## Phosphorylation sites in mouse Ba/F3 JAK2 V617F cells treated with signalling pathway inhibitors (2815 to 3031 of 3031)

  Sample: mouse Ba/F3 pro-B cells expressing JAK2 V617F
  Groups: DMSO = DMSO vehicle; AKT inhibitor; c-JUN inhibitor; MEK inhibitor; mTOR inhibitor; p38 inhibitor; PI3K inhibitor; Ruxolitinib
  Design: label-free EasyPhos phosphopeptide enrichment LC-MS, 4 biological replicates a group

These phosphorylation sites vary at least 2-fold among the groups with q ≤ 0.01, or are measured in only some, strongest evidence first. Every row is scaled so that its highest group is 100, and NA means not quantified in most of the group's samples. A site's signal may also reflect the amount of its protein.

Symbol	Residue	Accession	DMSO	AKT inhibitor	c-JUN inhibitor	MEK inhibitor	mTOR inhibitor	p38 inhibitor	PI3K inhibitor	Ruxolitinib
Arhgef2	T944	Q60875	NA	57	88	NA	72	75	100	90
Atrx	S1929	Q61687	100	40	35	NA	35	31	44	NA
Ddx5	S2	Q61656	79	93	NA	73	35	100	56	NA
Cux1	S1205	H3BLS0	NA	100	NA	60	43	96	45	NA
Mis18bp1	S550	Q80WQ8	NA	NA	100	NA	42	NA	41	NA
Gpatch8	S733	A2A6A1	NA	70	49	100	81	92	NA	24
Racgap1	S611	Q9WVM1	NA	89	49	NA	NA	NA	71	100
Fam83h	S937	Q148V8	89	72	59	100	NA	71	76	99
Abcc1	S915	O35379	31	NA	34	76	38	NA	NA	100
Sipa1l1	S1410	Q8C0T5	100	47	NA	43	34	48	54	51
Znf513	S96 and/or S99	Q6PD29	NA	81	NA	87	100	64	NA	NA
Prcc	S157	Q9EQC8	NA	62	61	62	58	55	NA	100
Hectd4	T2503	E9Q2E4	100	96	NA	65	NA	83	NA	61
Psmd2	S361	Q8VDM4	NA	89	86	74	66	71	NA	100
Topors	S502	Q80Z37	70	63	NA	91	NA	70	NA	100
Hemgn	S223	Q9ERZ0	100	80	54	91	NA	90	61	82
Eif2ak4	S550 and/or S554	Q9QZ05	100	NA	65	64	44	79	NA	46
Cdk13	S350	Q69ZA1	NA	NA	47	86	NA	100	NA	92
Bnip3l	S117	Q9Z2F7	NA	76	83	33	99	NA	35	100
Prp4k	S572	Q61136	NA	NA	NA	50	NA	33	36	100
Brd9	S103	Q3UQU0	49	NA	70	100	NA	NA	70	NA
Kmt2a	S2197 and/or S2202	P55200	NA	99	NA	48	100	91	99	73
Znf638	S1400	Q61464	100	55	63	97	NA	71	79	58
Ddx41	S68	Q91VN6	100	51	NA	68	74	90	71	73
Dot1l	T681	F7CVL0	NA	NA	NA	97	39	NA	NA	100
Ncapd2	S1361 and/or S1362	Q8K2Z4	NA	84	100	55	85	66	87	NA
Tspyl2	S504	Q7TQI8	75	78	72	100	61	66	NA	NA
Rrp8	S105	Q9DB85	NA	67	93	100	68	93	NA	NA
Ranbp2	T2295	Q9ERU9	66	64	NA	42	100	100	77	57
Tmcc1	S409	Q69ZZ6	80	75	100	NA	75	68	59	NA
Uri1	S241 and/or S242	Q3TLD5	NA	100	72	NA	63	NA	NA	96
Prrc2a	S1104	Q7TSC1	NA	58	62	56	68	61	63	100
Wiz	S1184	O88286	49	NA	93	38	100	44	64	50
Zc3h8	S67	Q9JJ48	NA	72	34	100	NA	75	82	63
Kdm2a	S731	P59997	68	63	50	NA	100	62	41	47
Brd7	S482 and/or S483	O88665	48	100	NA	61	85	57	NA	73
Zdhhc5	S406	Q8VDZ4	NA	59	69	NA	93	72	100	NA
Bcl7c	T128	O08664	97	100	NA	NA	NA	NA	NA	49
Nedd4l	Y514	Q8CFI0	94	98	53	NA	76	78	100	NA
Fkbp15	S300	Q6P9Q6	58	NA	NA	NA	68	60	100	79
Cenpc	S517	P49452	43	56	100	86	NA	96	92	77
Rplp2	S86	P99027	100	NA	83	NA	81	NA	NA	56
Tgs1	S530	Q923W1	77	76	100	NA	50	33	NA	78
Arid4b	S482	A2CG63	59	71	NA	70	100	77	56	71
Spns3	S510	Q9D232	97	NA	NA	NA	NA	NA	100	34
Cd69	T25	P37217	62	57	44	95	NA	72	57	100
Dennd4c	S1553	A6H8H2	46	NA	NA	27	NA	53	NA	100
Map4	S785	P27546	100	NA	89	NA	71	77	77	60
Cux1	S1326	H3BLS0	75	33	100	44	57	NA	46	NA
Arhgap6	S712	O54834	94	77	100	55	89	NA	66	75
Nccrp1	T42	G3X9C2	76	100	NA	NA	73	60	91	63
Fanci	S555	Q8K368	70	89	NA	51	NA	74	82	100
Ptpn2	S298	Q06180	94	100	NA	78	86	90	82	61
Akap13	S2530	E9Q394	100	97	73	85	97	83	60	NA
Mcm2	S9	P97310	66	42	NA	78	NA	75	100	79
Ubr4	T205	A2AN08	NA	100	NA	NA	86	59	81	NA
Tjp2	T915	Q9Z0U1	NA	83	NA	100	NA	NA	41	NA
Brip1	S956	Q5SXJ3	NA	87	57	85	56	NA	83	100
Nav1	S759	Q8CH77	100	61	48	87	71	41	38	NA
Lst1	S73	O08843	66	NA	NA	38	100	68	49	35
Sipa1l1	S210	Q8C0T5	100	67	NA	NA	NA	74	67	83
Dkc1	S508	Q9ESX5	NA	84	92	96	62	98	100	94
Kat5	S86 and/or S90	Q8CHK4	NA	NA	100	NA	93	NA	69	NA
Sipa1l1	T209	Q8C0T5	100	NA	35	62	47	NA	68	NA
Elf2	T374	Q9JHC9	NA	NA	100	NA	NA	83	55	NA
Hdgfl2	S266	Q3UMU9	57	100	NA	63	NA	NA	NA	NA
Mllt1	S463	Q9ERL0	51	NA	NA	NA	100	76	68	NA
Gpatch3	S61	Q8BIY1	100	NA	NA	NA	NA	69	62	NA
Srsf9	S194	Q9D0B0	100	66	NA	85	NA	47	88	61
Med1	S1477	Q925J9	52	NA	NA	NA	100	NA	NA	91
Znf451	S1032	Q8C0P7	NA	81	92	84	83	73	71	100
Spen	S1395	Q62504	NA	58	100	82	NA	59	85	NA
Ccm2	S402	Q8K2Y9	58	NA	NA	NA	100	NA	NA	73
Cux1	S1322	H3BLS0	59	NA	77	78	100	NA	91	NA
Supt3	S318	B0QZW4	67	100	51	71	82	85	NA	NA
Suds3	S237	Q8BR65	63	65	61	80	58	NA	NA	100
Asxl2	S395	Q8BZ32	NA	88	68	89	NA	NA	63	100
Vapa	S214	Q9WV55	68	NA	68	NA	100	69	58	63
Pum3	S102	Q8BKS9	NA	98	64	NA	74	NA	86	100
Mysm1	S330	Q69Z66	100	NA	75	42	82	NA	45	90
Zfpm1	T495	O35615	NA	68	70	39	35	34	46	100
Rap1gap2	S590	Q5SVL6	68	100	96	NA	85	61	NA	NA
Ahctf1	S1216	Q8CJF7	62	NA	77	54	84	100	95	NA
Rbm5	S621	Q91YE7	69	90	100	82	93	82	NA	88
Brd9	S570	Q3UQU0	100	NA	NA	NA	NA	NA	NA	56
Cep170b	S1228 and/or S1232 and/or S1233	Q80U49	NA	97	79	72	79	79	100	71
Dock8	S905	Q8C147	74	84	57	NA	93	100	66	NA
H3-3a	S29	P84244	62	79	NA	52	66	75	100	54
Ncapd2	S1358	Q8K2Z4	NA	93	100	61	94	69	96	NA
Rragc	S94	Q99K70	NA	98	100	67	96	90	71	NA
Ranbp2	S837	Q9ERU9	66	99	NA	100	NA	88	NA	65
Togaram2	Y19	Q3TYG6	67	NA	70	100	70	NA	95	60
Ppfibp1	S959	Q8C8U0	78	98	93	67	94	85	NA	100
Kdm4b	S418	Q91VY5	63	NA	100	95	94	89	90	NA
Gucy1b2	S737	Q8BXH3	100	71	NA	NA	58	74	64	NA
Atp8a1	T28	P70704	53	43	NA	68	100	NA	NA	46
Chaf1b	S465	Q9D0N7	89	NA	70	98	75	94	100	NA
Tmcc1	S410	Q69ZZ6	NA	NA	96	64	NA	NA	NA	100
Fanci	T558	Q8K368	68	86	NA	61	NA	71	80	100
Sntb2	S75	Q61235	98	NA	100	97	NA	80	68	74
Fsaf1	T53	Q8CIL4	66	NA	NA	NA	83	NA	100	44
Larp4	S642	Q8BWW4	69	58	99	100	66	87	NA	74
Nadk	S55	P58058	NA	70	71	NA	82	NA	100	65
Tmem245	S16	B1AZA5	NA	43	NA	79	NA	100	NA	50
Cmtm7	S5	Q9ESD6	92	100	NA	62	NA	NA	87	90
Spag5	S229	Q7TME2	69	100	67	NA	78	82	76	84
Srrm2	S2351	Q8BTI8	64	55	100	74	92	66	NA	66
Ercc4	S520	Q9QZD4	NA	62	64	62	76	74	49	100
Ccm2	S405	Q8K2Y9	61	NA	NA	NA	100	NA	NA	73
Svil	S877	Q8K4L3	70	57	NA	100	48	90	88	55
Ccnk	S341	O88874	100	73	NA	81	NA	81	67	87
Ripor1	S743	Q68FE6	42	100	51	NA	41	94	NA	NA
Kif5b	S933	Q61768	NA	NA	62	NA	76	100	98	NA
Myo19	S896	Q5SV80	96	69	NA	100	63	NA	NA	NA
Ppfibp1	S961	Q8C8U0	NA	100	96	68	96	86	NA	97
Hnrnpl	S182	Q8R081	65	64	79	100	63	74	NA	NA
Senp6	S355 and/or S356	Q6P7W0	72	66	74	NA	70	80	100	62
Ssh3	S639	Q8K330	73	NA	69	100	NA	68	NA	NA
Atrx	S111	Q61687	81	82	NA	93	NA	100	NA	67
Srrm2	S1334	Q8BTI8	73	97	72	NA	100	NA	NA	NA
Fcho2	S487	Q3UQN2	70	64	NA	88	NA	100	68	85
Lbr	S65	Q3U9G9	NA	NA	NA	NA	45	NA	100	NA
Kmt2a	S3514	P55200	87	77	94	69	NA	93	90	100
Slc1a4	S507	O35874	95	NA	100	NA	62	NA	NA	93
Med1	S1158	Q925J9	100	NA	98	69	NA	NA	79	69
Aldoa	S39	P05064	NA	NA	100	NA	68	NA	87	NA
Dtl	S509	Q3TLR7	53	NA	NA	54	NA	NA	85	100
Ccm2	S248	Q8K2Y9	50	NA	100	NA	52	NA	NA	NA
Tcf12	S142	Q61286	NA	93	NA	NA	93	72	NA	100
Zc3h13	S110	E9Q784	73	62	78	100	58	65	91	NA
Trpv2	S15	Q9WTR1	NA	NA	100	87	NA	NA	NA	89
Garre1	S945	Q8C5X1	58	95	83	72	NA	65	84	100
Casp8ap2	S485	Q9WUF3	77	60	100	68	NA	81	78	62
Kat7	T87	Q5SVQ0	NA	NA	NA	54	88	98	100	NA
Slc35a5	S429 and/or S432	Q921R7	100	78	94	66	83	NA	70	86
Thoc1	S560	Q8R3N6	94	83	NA	100	80	79	80	67
Ssh2	S466	Q5SW75	83	100	80	91	89	NA	99	NA
Zc3h13	T353 and/or S355	E9Q784	73	79	NA	83	NA	78	100	89
Ncor1	S1772	Q60974	84	NA	76	82	100	NA	NA	85
Zc3h13	S334	E9Q784	NA	95	NA	100	NA	NA	NA	73
Znf507	S374	Q6ZPY5	94	NA	66	100	NA	86	66	NA
Map1a	S1062	Q9QYR6	NA	86	NA	98	NA	94	NA	100
Foxk1	S281	P42128	75	NA	NA	NA	NA	90	100	NA
Arfgef1	S52	G3X9K3	63	78	91	100	89	64	NA	67
Atxn2	S741	O70305	100	NA	83	99	73	92	NA	NA
Thrap3	S403 and/or S405	Q569Z6	69	84	66	100	97	NA	95	89
Fcho2	S495	Q3UQN2	73	71	NA	100	NA	96	71	90
Mki67	S1734	E9PVX6	74	100	NA	NA	NA	79	NA	NA
Eif2ak2	S223	Q03963	77	100	90	95	80	NA	NA	77
Mia3	S1764	Q8BI84	54	NA	84	NA	67	66	NA	100
Znf638	S1399	Q61464	NA	83	100	NA	76	NA	NA	NA
Btbd8	S941	D3YUB6	100	75	79	NA	NA	72	NA	56
Gapdh	S208	P16858	NA	75	85	100	76	81	NA	NA
Ehbp1	S438	Q69ZW3	NA	NA	NA	76	100	NA	79	61
Cspp1	S869	B2RX88	NA	NA	NA	100	NA	NA	99	64
Yeats2	T468	Q3TUF7	NA	85	78	69	NA	NA	100	NA
Srrm2	S1064	Q8BTI8	68	NA	71	64	91	64	NA	100
Rad18	S485	Q9QXK2	88	NA	NA	100	NA	91	NA	68
Epb4.1	T157	A2A842	73	NA	NA	NA	NA	79	100	89
Arhgap10	S591	Q6Y5D8	100	NA	NA	92	NA	94	NA	80
Znhit6	S39	Q3UFB2	NA	NA	NA	75	72	86	NA	100
Mybbp1a	S1187	Q7TPV4	64	NA	NA	97	80	100	65	NA
Dek	S255	Q7TNV0	95	79	100	91	74	70	NA	NA
Ctr9	S1097	Q62018	86	NA	63	NA	NA	68	100	NA
Ppfibp1	S957	Q8C8U0	73	89	85	73	85	67	NA	100
Brwd1	S1810	Q921C3	96	75	83	100	82	73	NA	74
Edc3	T173	Q8K2D3	79	66	NA	87	NA	100	NA	NA
Kmt2a	S3510	P55200	82	NA	NA	75	NA	NA	87	100
Clasp2	S374	Q8BRT1	97	85	76	68	100	89	NA	NA
Ppig	S395	A2AR02	NA	NA	75	92	NA	100	NA	NA
Usp32	S1363	F8VPZ3	100	75	NA	88	NA	77	NA	NA
Bloc1s3	T59	Q5U5M8	77	NA	90	73	90	NA	100	96
Exosc9	S381	Q9JHI7	69	100	83	NA	70	NA	76	93
Smarcad1	S137	Q04692	73	NA	NA	100	NA	78	NA	NA
Prp4k	S366 and/or S368	Q61136	75	87	79	83	95	100	NA	82
Hdgfl2	S391	Q3UMU9	100	92	78	72	82	NA	NA	NA
Taf2	S1099 and/or S1103	Q8C176	NA	69	100	NA	71	NA	72	NA
Spata31e3	S991	Q3V0M1	NA	90	100	92	NA	NA	NA	84
Ppp6r2	S670	Q8R3Q2	NA	99	82	82	90	88	100	79
Strn	S376	O55106	100	NA	NA	72	80	NA	NA	72
Cybc1	S170	Q3TYS2	74	71	73	NA	87	NA	100	74
Evi2b	S296	Q8VD58	NA	71	68	NA	100	74	87	68
Mast3	S370	Q3U214	95	NA	NA	100	NA	NA	NA	86
Wrap53	S27	Q8VC51	86	97	NA	94	NA	86	80	100
Spen	T1634	Q62504	77	NA	NA	79	NA	73	100	80
Bcl9l	S25	Q67FY2	NA	96	100	86	NA	78	NA	97
Brwd1	S1812	Q921C3	100	78	86	87	86	76	NA	77
Kdm2b	S418 and/or T422	Q6P1G2	98	83	100	NA	NA	91	NA	NA
Ptma	S10	P26350	NA	78	75	88	99	73	100	NA
Fam83h	S871	Q148V8	91	84	83	97	NA	99	NA	100
Pnisr	S726	A2AJT4	90	100	88	78	NA	73	82	97
Lyn	S19	P25911	79	NA	99	NA	95	NA	100	NA
Gapdh	T209	P16858	NA	73	83	100	NA	79	NA	NA
Spata31e3	S993	Q3V0M1	NA	90	100	92	NA	NA	NA	84
Stk11ip	S388	Q3TAA7	90	97	94	NA	NA	82	80	100
Slain2	S354	Q8CI08	84	NA	NA	NA	NA	NA	99	100
Srrm2	S1062	Q8BTI8	74	NA	NA	85	100	74	NA	88
Trip12	T1065	G5E870	83	100	82	80	87	91	NA	74
Shank2	T1340	Q80Z38	NA	78	NA	87	NA	100	NA	NA
Cdk17	T202 and/or Y203	Q8K0D0	NA	95	81	NA	85	81	NA	100
Arhgap27	S462	A2AB59	NA	NA	90	NA	100	NA	NA	NA
Gon4l	S1585	Q9DB00	NA	89	83	NA	82	NA	100	NA
Samhd1	S55	Q60710	NA	NA	100	88	NA	95	NA	92
E2f8	S425	Q58FA4	NA	98	85	NA	86	NA	94	100
Taf1c	S575	Q6PDZ2	100	NA	91	90	NA	NA	NA	84
Bmp2k	S702	Q91Z96	NA	NA	100	95	NA	94	NA	NA
Scrib	S506	Q80U72	NA	94	84	98	93	100	NA	95
Arhgef40	S1478	Q3UPH7	100	NA	NA	NA	NA	NA	NA	89
Znf830	S184	Q8R1N0	NA	NA	90	NA	100	NA	86	NA
Fam117a	S29	Q7TNF9	95	NA	NA	100	NA	90	NA	100
Amotl1	S731	Q9D4H4	NA	NA	96	NA	100	90	97	NA
Acin1	S661	Q9JIX8	NA	100	94	97	95	90	NA	NA
Hnrnpul1	S195	Q8VDM6	NA	NA	NA	100	NA	NA	NA	NA
Slc45a4	S502	Q0P5V9	100	NA	NA	NA	NA	NA	NA	NA
Brd9	S587	Q3UQU0	100	NA	NA	NA	NA	NA	NA	NA
Lemd2	S505	Q6DVA0	100	NA	NA	NA	NA	NA	NA	NA
Gpatch8	S451	A2A6A1	NA	NA	NA	NA	NA	NA	100	NA